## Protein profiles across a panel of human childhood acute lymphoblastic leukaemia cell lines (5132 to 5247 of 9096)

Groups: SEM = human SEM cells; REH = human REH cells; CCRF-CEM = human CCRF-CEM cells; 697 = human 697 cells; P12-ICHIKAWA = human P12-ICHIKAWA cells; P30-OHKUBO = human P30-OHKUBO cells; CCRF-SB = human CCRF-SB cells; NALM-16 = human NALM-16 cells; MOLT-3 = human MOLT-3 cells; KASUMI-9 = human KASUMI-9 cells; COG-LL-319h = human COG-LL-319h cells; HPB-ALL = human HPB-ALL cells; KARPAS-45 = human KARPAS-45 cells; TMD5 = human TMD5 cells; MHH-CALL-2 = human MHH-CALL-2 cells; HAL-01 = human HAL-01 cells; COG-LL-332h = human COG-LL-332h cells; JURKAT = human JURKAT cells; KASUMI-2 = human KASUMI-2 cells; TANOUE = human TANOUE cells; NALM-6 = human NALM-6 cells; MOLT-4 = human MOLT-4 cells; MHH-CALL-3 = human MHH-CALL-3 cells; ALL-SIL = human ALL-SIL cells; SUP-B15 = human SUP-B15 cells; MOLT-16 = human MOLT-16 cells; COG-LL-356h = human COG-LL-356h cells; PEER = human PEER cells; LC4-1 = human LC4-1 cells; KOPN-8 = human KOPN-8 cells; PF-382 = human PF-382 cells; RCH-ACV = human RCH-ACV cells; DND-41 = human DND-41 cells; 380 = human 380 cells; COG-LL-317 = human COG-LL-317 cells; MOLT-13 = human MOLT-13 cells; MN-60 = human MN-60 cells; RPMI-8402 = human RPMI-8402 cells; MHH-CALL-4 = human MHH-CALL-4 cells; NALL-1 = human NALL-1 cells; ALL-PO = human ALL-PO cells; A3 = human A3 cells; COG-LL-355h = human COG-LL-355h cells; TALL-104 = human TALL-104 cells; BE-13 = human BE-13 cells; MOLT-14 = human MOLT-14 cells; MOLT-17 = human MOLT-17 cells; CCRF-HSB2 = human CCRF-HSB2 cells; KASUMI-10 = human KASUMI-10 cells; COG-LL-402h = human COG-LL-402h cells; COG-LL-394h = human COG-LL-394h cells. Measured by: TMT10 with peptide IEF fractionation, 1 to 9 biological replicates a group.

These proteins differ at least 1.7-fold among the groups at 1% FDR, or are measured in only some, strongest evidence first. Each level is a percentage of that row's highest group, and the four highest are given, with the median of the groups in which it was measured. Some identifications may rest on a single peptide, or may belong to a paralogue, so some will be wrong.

- TAOK3 (Serine/threonine-protein kinase TAO3) [Q9H2K8] | TALL-104 (100), MOLT-16 (85), NALL-1 (83), KASUMI-9 (81), median of 51 (67)
- AIDA (Axin interactor, dorsalization-associated protein) [Q96BJ3] | COG-LL-402h (100), SUP-B15 (99), COG-LL-319h (99), MHH-CALL-3 (94), median of 51 (67)
- PNPT1 (Polyribonucleotide nucleotidyltransferase 1, mitochondrial) [Q8TCS8] | MN-60 (100), TANOUE (93), 697 (92), HAL-01 (87), median of 51 (63)
- C1orf52 (UPF0690 protein C1orf52) [Q8N6N3] | JURKAT (100), A3 (99), HPB-ALL (99), RPMI-8402 (94), median of 51 (68)
- TRIM25 (E3 ubiquitin/ISG15 ligase TRIM25) [Q14258] | MN-60 (100), KASUMI-10 (98), CCRF-SB (97), COG-LL-356h (94), median of 51 (77)
- DCUN1D1 (DCN1-like protein 1) [Q96GG9] | TALL-104 (100), MOLT-17 (70), P12-ICHIKAWA (67), CCRF-HSB2 (66), median of 51 (48)
- VAMP7 (Vesicle-associated membrane protein 7) [P51809] | KASUMI-10 (100), TMD5 (75), ALL-PO (72), COG-LL-394h (66), median of 51 (48)
- CXCR2 (C-X-C chemokine receptor type 2) [P25025] | COG-LL-394h (100), COG-LL-355h (81), MHH-CALL-4 (20), NALL-1 (15), median of 22 (6)
- MYH11 (Myosin-11) [P35749] | MN-60 (100), CCRF-HSB2 (35), COG-LL-394h (31), SUP-B15 (29), median of 47 (19)
- PHAF1 (Phagosome assembly factor 1) [Q9BSU1] | COG-LL-394h (100), RPMI-8402 (92), TALL-104 (86), REH (86), median of 51 (63)
- LZTR1 (Leucine-zipper-like transcriptional regulator 1) [Q8N653] | CCRF-SB (100), COG-LL-356h (91), MN-60 (74), 697 (74), median of 51 (58)
- ZNF688 (Zinc finger protein 688) [P0C7X2] | HPB-ALL (100), CCRF-CEM (65), COG-LL-317 (64), DND-41 (57), median of 51 (44)
- TSPYL4 (Testis-specific Y-encoded-like protein 4) [Q9UJ04] | COG-LL-402h (100), COG-LL-319h (85), PF-382 (82), MOLT-3 (81), median of 51 (45)
- EIF5 (Eukaryotic translation initiation factor 5) [P55010] | BE-13 (100), TANOUE (96), PEER (95), HPB-ALL (90), median of 51 (64)
- TOP3B (DNA topoisomerase 3-beta-1) [O95985] | MN-60 (100), KARPAS-45 (73), NALL-1 (69), MOLT-4 (68), median of 51 (59)
- POLR1A (DNA-directed RNA polymerase I subunit RPA1) [O95602] | ALL-PO (100), 697 (95), NALM-6 (91), MN-60 (90), median of 51 (70)
- TMEM106C (transmembrane protein 106C) [ENSP00000449141.1] | JURKAT (100), A3 (92), PF-382 (88), MOLT-4 (86), median of 51 (54)
- COA3 (Cytochrome c oxidase assembly factor 3 homolog, mitochondrial) [Q9Y2R0] | MOLT-13 (100), MOLT-14 (96), MN-60 (93), COG-LL-402h (89), median of 51 (62)
- POLB (DNA polymerase beta) [P06746] | COG-LL-355h (100), RCH-ACV (87), MHH-CALL-4 (85), COG-LL-402h (84), median of 51 (65)
- NELFB (Negative elongation factor B) [Q8WX92] | ALL-SIL (100), MHH-CALL-3 (97), COG-LL-394h (93), TMD5 (91), median of 51 (75)
- NPHP4 (Nephrocystin-4) [O75161] | CCRF-HSB2 (100), JURKAT (93), RPMI-8402 (87), P12-ICHIKAWA (82), median of 51 (54)
- EXTL3 (Exostosin-like 3) [O43909] | 697 (100), COG-LL-402h (66), DND-41 (64), RCH-ACV (61), median of 51 (47)
- OGA (Protein O-GlcNAcase) [O60502] | KASUMI-2 (100), COG-LL-402h (97), SUP-B15 (95), KARPAS-45 (94), median of 51 (74)
- DUSP12 (Dual specificity protein phosphatase 12) [Q9UNI6] | REH (100), TANOUE (99), A3 (88), MN-60 (88), median of 51 (63)
- SOD1 (Superoxide dismutase [Cu-Zn]) [P00441] | MN-60 (100), COG-LL-394h (92), NALM-16 (90), MHH-CALL-2 (89), median of 51 (62)
- EFCAB11 (EF-hand calcium-binding domain-containing protein 11) [Q9BUY7] | COG-LL-394h (100), MOLT-3 (99), MOLT-14 (90), CCRF-CEM (88), median of 51 (58)
- UGGT1 (UDP-glucose:glycoprotein glucosyltransferase 1) [Q9NYU2] | COG-LL-394h (100), COG-LL-355h (97), TALL-104 (94), KASUMI-10 (85), median of 51 (65)
- KDM7A (Lysine-specific demethylase 7A) [Q6ZMT4] | TANOUE (100), DND-41 (64), HPB-ALL (63), COG-LL-317 (63), median of 51 (37)
- CTDSP1 (CTD small phosphatase 1) [ENSP00000392248.1] | TALL-104 (100), SEM (86), KOPN-8 (81), MHH-CALL-2 (80), median of 51 (54)
- PRKAA1 (5'-AMP-activated protein kinase catalytic subunit alpha-1) [Q13131] | TALL-104 (100), COG-LL-394h (99), DND-41 (98), COG-LL-355h (84), median of 51 (70)
- AR (Androgen receptor) [P10275] | KARPAS-45 (100), MHH-CALL-2 (14), A3 (13), TALL-104 (13), median of 14 (10)
- RFX2 (DNA-binding protein RFX2) [P48378] | P12-ICHIKAWA (100), COG-LL-332h (77), RPMI-8402 (76), MOLT-3 (73), median of 51 (43)
- ING1 (inhibitor of growth family member 1) [ENSP00000364929.3] | COG-LL-394h (100), HPB-ALL (96), COG-LL-402h (94), NALL-1 (93), median of 51 (78)
- IKZF1 (IKAROS family zinc finger 1) [ENSP00000483016.1] | MN-60 (100), P30-OHKUBO (99), REH (93), JURKAT (87), median of 51 (61)
- TP53RK (EKC/KEOPS complex subunit TP53RK) [Q96S44] | KASUMI-10 (100), COG-LL-355h (91), MN-60 (89), MOLT-13 (89), median of 51 (75)
- N4BP2L1 (NEDD4-binding protein 2-like 1) [Q5TBK1] | 380 (100), COG-LL-394h (91), KASUMI-10 (79), NALL-1 (75), median of 51 (48)
- METTL5 (rRNA N(6)-adenosine-methyltransferase METTL5) [Q9NRN9] | JURKAT (100), A3 (94), HPB-ALL (82), MN-60 (73), median of 51 (55)
- POTEI (POTE ankyrin domain family member I) [P0CG38] | TALL-104 (100), CCRF-SB (95), COG-LL-356h (88), CCRF-HSB2 (72), median of 51 (55)
- POLD4 (DNA polymerase delta subunit 4) [Q9HCU8] | COG-LL-394h (100), CCRF-SB (64), MHH-CALL-4 (62), COG-LL-356h (58), median of 51 (32)
- PTMA (prothymosin alpha) [ENSP00000386519.1] | MHH-CALL-2 (100), KASUMI-9 (89), COG-LL-319h (85), COG-LL-402h (83), median of 51 (67)
- CCSAP (Centriole, cilia and spindle-associated protein) [Q6IQ19] | HPB-ALL (100), COG-LL-319h (78), COG-LL-317 (70), 380 (67), median of 51 (49)
- DDX21 (Nucleolar RNA helicase 2) [Q9NR30] | TANOUE (100), SEM (70), NALM-6 (70), 697 (69), median of 51 (51)
- JMJD6 (Bifunctional arginine demethylase and lysyl-hydroxylase JMJD6) [Q6NYC1] | A3 (100), TANOUE (86), JURKAT (84), KARPAS-45 (77), median of 51 (62)
- TTI2 (TELO2 interacting protein 2) [ENSP00000428401.1] | MOLT-3 (100), P12-ICHIKAWA (95), MOLT-4 (94), PF-382 (79), median of 51 (62)
- MBD3 (Methyl-CpG-binding domain protein 3) [O95983] | DND-41 (100), MOLT-4 (99), RPMI-8402 (98), PF-382 (97), median of 51 (84)
- CDKN2AIPNL (CDKN2AIP N-terminal-like protein) [Q96HQ2] | MOLT-3 (100), MOLT-4 (98), DND-41 (95), P12-ICHIKAWA (90), median of 51 (68)
- MTPAP (Poly(A) RNA polymerase, mitochondrial) [Q9NVV4] | 697 (100), JURKAT (87), A3 (83), MN-60 (83), median of 51 (67)
- KIAA1958 (Uncharacterized protein KIAA1958) [Q8N8K9] | MHH-CALL-3 (100), ALL-SIL (100), MOLT-14 (97), KASUMI-10 (94), median of 51 (69)
- CCDC152 (Coiled-coil domain-containing protein 152) [Q4G0S7] | MOLT-14 (100), MHH-CALL-2 (46), PF-382 (45), KASUMI-10 (42), median of 28 (9)
- FRYL (Protein furry homolog-like) [O94915] | TALL-104 (100), COG-LL-332h (98), KASUMI-9 (91), MOLT-14 (91), median of 51 (71)
- ZFP3 (Zinc finger protein 3 homolog) [Q96NJ6] | MHH-CALL-3 (100), SEM (74), COG-LL-402h (70), KASUMI-2 (69), median of 51 (30)
- DZIP3 (E3 ubiquitin-protein ligase DZIP3) [Q86Y13] | COG-LL-356h (100), CCRF-SB (96), PEER (94), A3 (91), median of 51 (57)
- NCAPH2 (non-SMC condensin II complex subunit H2) [ENSP00000379053.3] | KARPAS-45 (100), PEER (99), MOLT-3 (91), PF-382 (91), median of 51 (67)
- TYMS (Thymidylate synthase) [P04818] | JURKAT (100), COG-LL-332h (73), MOLT-17 (66), PF-382 (64), median of 51 (44)
- FKBPL (FK506-binding protein-like) [Q9UIM3] | HPB-ALL (100), P12-ICHIKAWA (95), COG-LL-319h (95), CCRF-CEM (93), median of 50 (69)
- CRADD (Death domain-containing protein CRADD) [P78560] | DND-41 (100), HAL-01 (84), KASUMI-10 (82), TANOUE (81), median of 51 (63)
- SULT1B1 (Sulfotransferase 1B1) [O43704] | RPMI-8402 (100), A3 (98), MOLT-13 (57), CCRF-CEM (35), median of 28 (11)
- ATG4C (Cysteine protease ATG4C) [Q96DT6] | COG-LL-394h (100), ALL-PO (94), KASUMI-10 (91), COG-LL-355h (85), median of 51 (62)
- GOLGA4 (golgin A4) [ENSP00000387633.2] | P12-ICHIKAWA (100), JURKAT (84), KARPAS-45 (66), 697 (63), median of 43 (34)
- BICDL1 (BICD family-like cargo adapter 1) [Q6ZP65] | P12-ICHIKAWA (100), BE-13 (80), COG-LL-317 (69), HPB-ALL (67), median of 38 (36)
- FCSK (L-fucose kinase) [Q8N0W3] | TALL-104 (100), CCRF-SB (67), COG-LL-356h (61), KASUMI-10 (54), median of 51 (42)
- TCEAL5 (Transcription elongation factor A protein-like 5) [Q5H9L2] | PF-382 (100), COG-LL-355h (14), NALL-1 (11), COG-LL-402h (9), median of 16 (6)
- PPIE (Peptidyl-prolyl cis-trans isomerase E) [Q9UNP9] | KOPN-8 (100), KARPAS-45 (98), P30-OHKUBO (95), MHH-CALL-4 (91), median of 51 (75)
- ZNF749 (Zinc finger protein 749) [O43361] | MOLT-4 (100), REH (100), P12-ICHIKAWA (97), ALL-SIL (96), median of 51 (65)
- APOO (apolipoprotein O) [ENSP00000402557.1] | KASUMI-10 (100), TANOUE (89), ALL-PO (81), NALM-16 (66), median of 51 (49)
- FBXW4 (F-box and WD repeat domain containing 4) [ENSP00000359149.3] | A3 (100), HPB-ALL (91), TALL-104 (83), MOLT-17 (82), median of 51 (53)
- SERF1A (small EDRK-rich factor 1A) [ENSP00000428386.1] | TANOUE (100), PF-382 (62), MOLT-4 (59), NALL-1 (50), median of 46 (35)
- CEP43 (Centrosomal protein 43) [O95684] | KARPAS-45 (100), HPB-ALL (81), A3 (78), MOLT-4 (77), median of 51 (57)
- TPX2 (Targeting protein for Xklp2) [Q9ULW0] | RPMI-8402 (100), DND-41 (94), HPB-ALL (89), CCRF-CEM (79), median of 51 (62)
- MECP2 (Methyl-CpG-binding protein 2) [P51608] | ALL-PO (100), COG-LL-355h (97), TALL-104 (95), NALL-1 (89), median of 51 (50)
- ACTR5 (Actin-related protein 5) [Q9H9F9] | COG-LL-355h (100), MHH-CALL-4 (87), MOLT-3 (86), MOLT-4 (82), median of 51 (65)
- CCNE2 (G1/S-specific cyclin-E2) [O96020] | HPB-ALL (100), JURKAT (94), CCRF-CEM (93), MOLT-3 (91), median of 51 (54)
- BTAF1 (TATA-binding protein-associated factor 172) [O14981] | HPB-ALL (100), KASUMI-10 (96), PF-382 (93), MOLT-4 (91), median of 51 (84)
- WASF3 (Actin-binding protein WASF3) [Q9UPY6] | MOLT-16 (100), COG-LL-402h (61), MOLT-17 (44), SEM (36), median of 46 (11)
- NOC2L (Nucleolar complex protein 2 homolog) [Q9Y3T9] | TANOUE (100), MN-60 (96), 697 (85), COG-LL-356h (85), median of 51 (63)
- CYB561 (cytochrome b561) [ENSP00000464520.1] | CCRF-SB (100), COG-LL-356h (70), KASUMI-10 (38), NALM-16 (38), median of 27 (16)
- DMXL2 (Dmx like 2) [ENSP00000453267.1] | ALL-PO (100), JURKAT (79), MOLT-13 (75), PEER (73), median of 44 (55)
- FURIN (Furin) [P09958] | TALL-104 (100), ALL-PO (76), MHH-CALL-2 (62), KARPAS-45 (60), median of 51 (34)
- SLC25A42 (Mitochondrial coenzyme A transporter SLC25A42) [Q86VD7] | COG-LL-394h (100), TALL-104 (98), BE-13 (86), PEER (85), median of 51 (47)
- TNFSF4 (Tumor necrosis factor ligand superfamily member 4) [P23510] | CCRF-SB (100), COG-LL-356h (92), MOLT-16 (13), PF-382 (12), median of 20 (10)
- SMCHD1 (Structural maintenance of chromosomes flexible hinge domain-containing protein 1) [A6NHR9] | MHH-CALL-2 (100), COG-LL-394h (79), NALM-16 (77), NALL-1 (75), median of 51 (62)
- PIGS (GPI-anchor transamidase component PIGS) [Q96S52] | CCRF-CEM (100), ALL-PO (97), TALL-104 (97), BE-13 (87), median of 51 (73)
- WWOX (WW domain-containing oxidoreductase) [Q9NZC7] | COG-LL-394h (100), MOLT-13 (89), A3 (89), PEER (85), median of 51 (61)
- YIPF1 (Protein YIPF1) [Q9Y548] | TALL-104 (100), KASUMI-10 (93), CCRF-SB (88), NALM-16 (84), median of 51 (56)
- CEP72 (Centrosomal protein of 72 kDa) [Q9P209] | A3 (100), JURKAT (87), MOLT-3 (74), 697 (72), median of 51 (44)
- NPAT (Protein NPAT) [Q14207] | MOLT-17 (100), CCRF-HSB2 (95), COG-LL-394h (94), REH (85), median of 51 (71)
- TONSL (Tonsoku-like protein) [Q96HA7] | ALL-SIL (100), HPB-ALL (99), COG-LL-319h (89), ALL-PO (87), median of 51 (72)
- PPP1R3G (Protein phosphatase 1 regulatory subunit 3G) [B7ZBB8] | COG-LL-394h (100), COG-LL-355h (64), MHH-CALL-4 (54), MHH-CALL-2 (40), median of 41 (9)
- SRSF8 (Serine/arginine-rich splicing factor 8) [Q9BRL6] | NALM-6 (100), 380 (96), A3 (89), NALM-16 (78), median of 51 (59)
- SPRED2 (Sprouty-related, EVH1 domain-containing protein 2) [Q7Z698] | P12-ICHIKAWA (100), COG-LL-317 (81), MOLT-3 (78), MOLT-14 (71), median of 51 (47)
- TENM2 (Teneurin-2) [Q9NT68] | RCH-ACV (100), KOPN-8 (11), MOLT-16 (9), COG-LL-356h (8), median of 8 (7)
- KIF2C (Kinesin-like protein KIF2C) [Q99661] | RPMI-8402 (100), TANOUE (84), MOLT-17 (79), HPB-ALL (76), median of 51 (55)
- MRPS21 (Small ribosomal subunit protein bS21m) [P82921] | KASUMI-10 (100), A3 (98), 697 (96), CCRF-SB (94), median of 51 (74)
- ARNT (Aryl hydrocarbon receptor nuclear translocator) [P27540] | MOLT-16 (100), NALL-1 (80), CCRF-HSB2 (78), COG-LL-319h (75), median of 51 (61)
- PGBD2 (PiggyBac transposable element-derived protein 2) [Q6P3X8] | BE-13 (100), KASUMI-9 (84), REH (83), SEM (82), median of 51 (61)
- LIPT2 (Octanoyl-[acyl-carrier-protein]:protein N-octanoyltransferase LIPT2, mitochondrial) [A6NK58] | NALM-16 (100), MOLT-13 (98), COG-LL-355h (97), MHH-CALL-4 (93), median of 51 (64)
- TECPR2 (Tectonin beta-propeller repeat-containing protein 2) [O15040] | MN-60 (100), NALM-16 (95), TALL-104 (82), BE-13 (79), median of 51 (57)
- PIMREG (Protein PIMREG) [Q9BSJ6] | HPB-ALL (100), MHH-CALL-3 (52), 380 (45), KASUMI-2 (41), median of 50 (26)
- PSTK (phosphoseryl-tRNA kinase) [ENSP00000384653.3] | TANOUE (100), A3 (95), JURKAT (91), MOLT-14 (86), median of 51 (55)
- ABHD3 (Phospholipase ABHD3) [Q8WU67] | TALL-104 (100), HPB-ALL (97), COG-LL-355h (82), CCRF-CEM (81), median of 51 (47)
- DIPK1B (Divergent protein kinase domain 1B) [Q5VUD6] | COG-LL-355h (100), NALL-1 (99), ALL-PO (97), KASUMI-2 (91), median of 42 (54)
- LARS2 (Leucine--tRNA ligase, mitochondrial) [Q15031] | LC4-1 (100), BE-13 (96), KASUMI-9 (94), HAL-01 (93), median of 51 (75)
- UCK2 (Uridine-cytidine kinase 2) [Q9BZX2] | MOLT-14 (100), TANOUE (97), A3 (90), JURKAT (89), median of 51 (50)
- MMTAG2 (Multiple myeloma tumor-associated protein 2) [Q9BU76] | HPB-ALL (100), A3 (98), JURKAT (97), NALL-1 (97), median of 51 (79)
- MRPL35 (Large ribosomal subunit protein bL35m) [Q9NZE8] | TANOUE (100), MN-60 (100), MOLT-13 (93), CCRF-SB (92), median of 51 (66)
- XRCC3 (DNA repair protein XRCC3) [O43542] | MOLT-4 (100), HPB-ALL (91), A3 (89), CCRF-CEM (88), median of 51 (60)
- NUDCD2 (NudC domain-containing protein 2) [Q8WVJ2] | A3 (100), JURKAT (92), MOLT-14 (87), KARPAS-45 (85), median of 51 (61)
- CSF2RB (colony stimulating factor 2 receptor beta common subunit) [ENSP00000262825.6] | COG-LL-402h (100), TALL-104 (95), KASUMI-2 (57), COG-LL-355h (52), median of 36 (15)
- CACNB4 (calcium voltage-gated channel auxiliary subunit beta 4) [ENSP00000489779.1] | SEM (100), CCRF-HSB2 (58), KASUMI-2 (51), CCRF-SB (41), median of 44 (21)
- SDF2L1 (Stromal cell-derived factor 2-like protein 1) [Q9HCN8] | A3 (100), TANOUE (100), TALL-104 (100), CCRF-SB (97), median of 51 (64)
- PROSER1 (Proline and serine-rich protein 1) [Q86XN7] | TANOUE (100), HPB-ALL (66), KARPAS-45 (61), MOLT-17 (54), median of 51 (42)
- NT5C3A (5'-nucleotidase, cytosolic IIIA) [ENSP00000476480.1] | PEER (100), BE-13 (89), P12-ICHIKAWA (83), TANOUE (75), median of 50 (51)
- TSTD2 (Thiosulfate sulfurtransferase/rhodanese-like domain-containing protein 2) [Q5T7W7] | KARPAS-45 (100), COG-LL-317 (88), REH (83), MOLT-14 (79), median of 51 (63)
- CSTF2T (Cleavage stimulation factor subunit 2 tau variant) [Q9H0L4] | HPB-ALL (100), RPMI-8402 (77), MOLT-13 (75), NALL-1 (68), median of 51 (55)
- CAD (Multifunctional protein CAD) [P27708] | KARPAS-45 (100), 697 (99), MN-60 (99), BE-13 (97), median of 51 (78)
- CORO7-PAM16 (CORO7-PAM16 readthrough) [ENSP00000460885.1] | TANOUE (100), MOLT-4 (82), RPMI-8402 (81), MN-60 (80), median of 51 (61)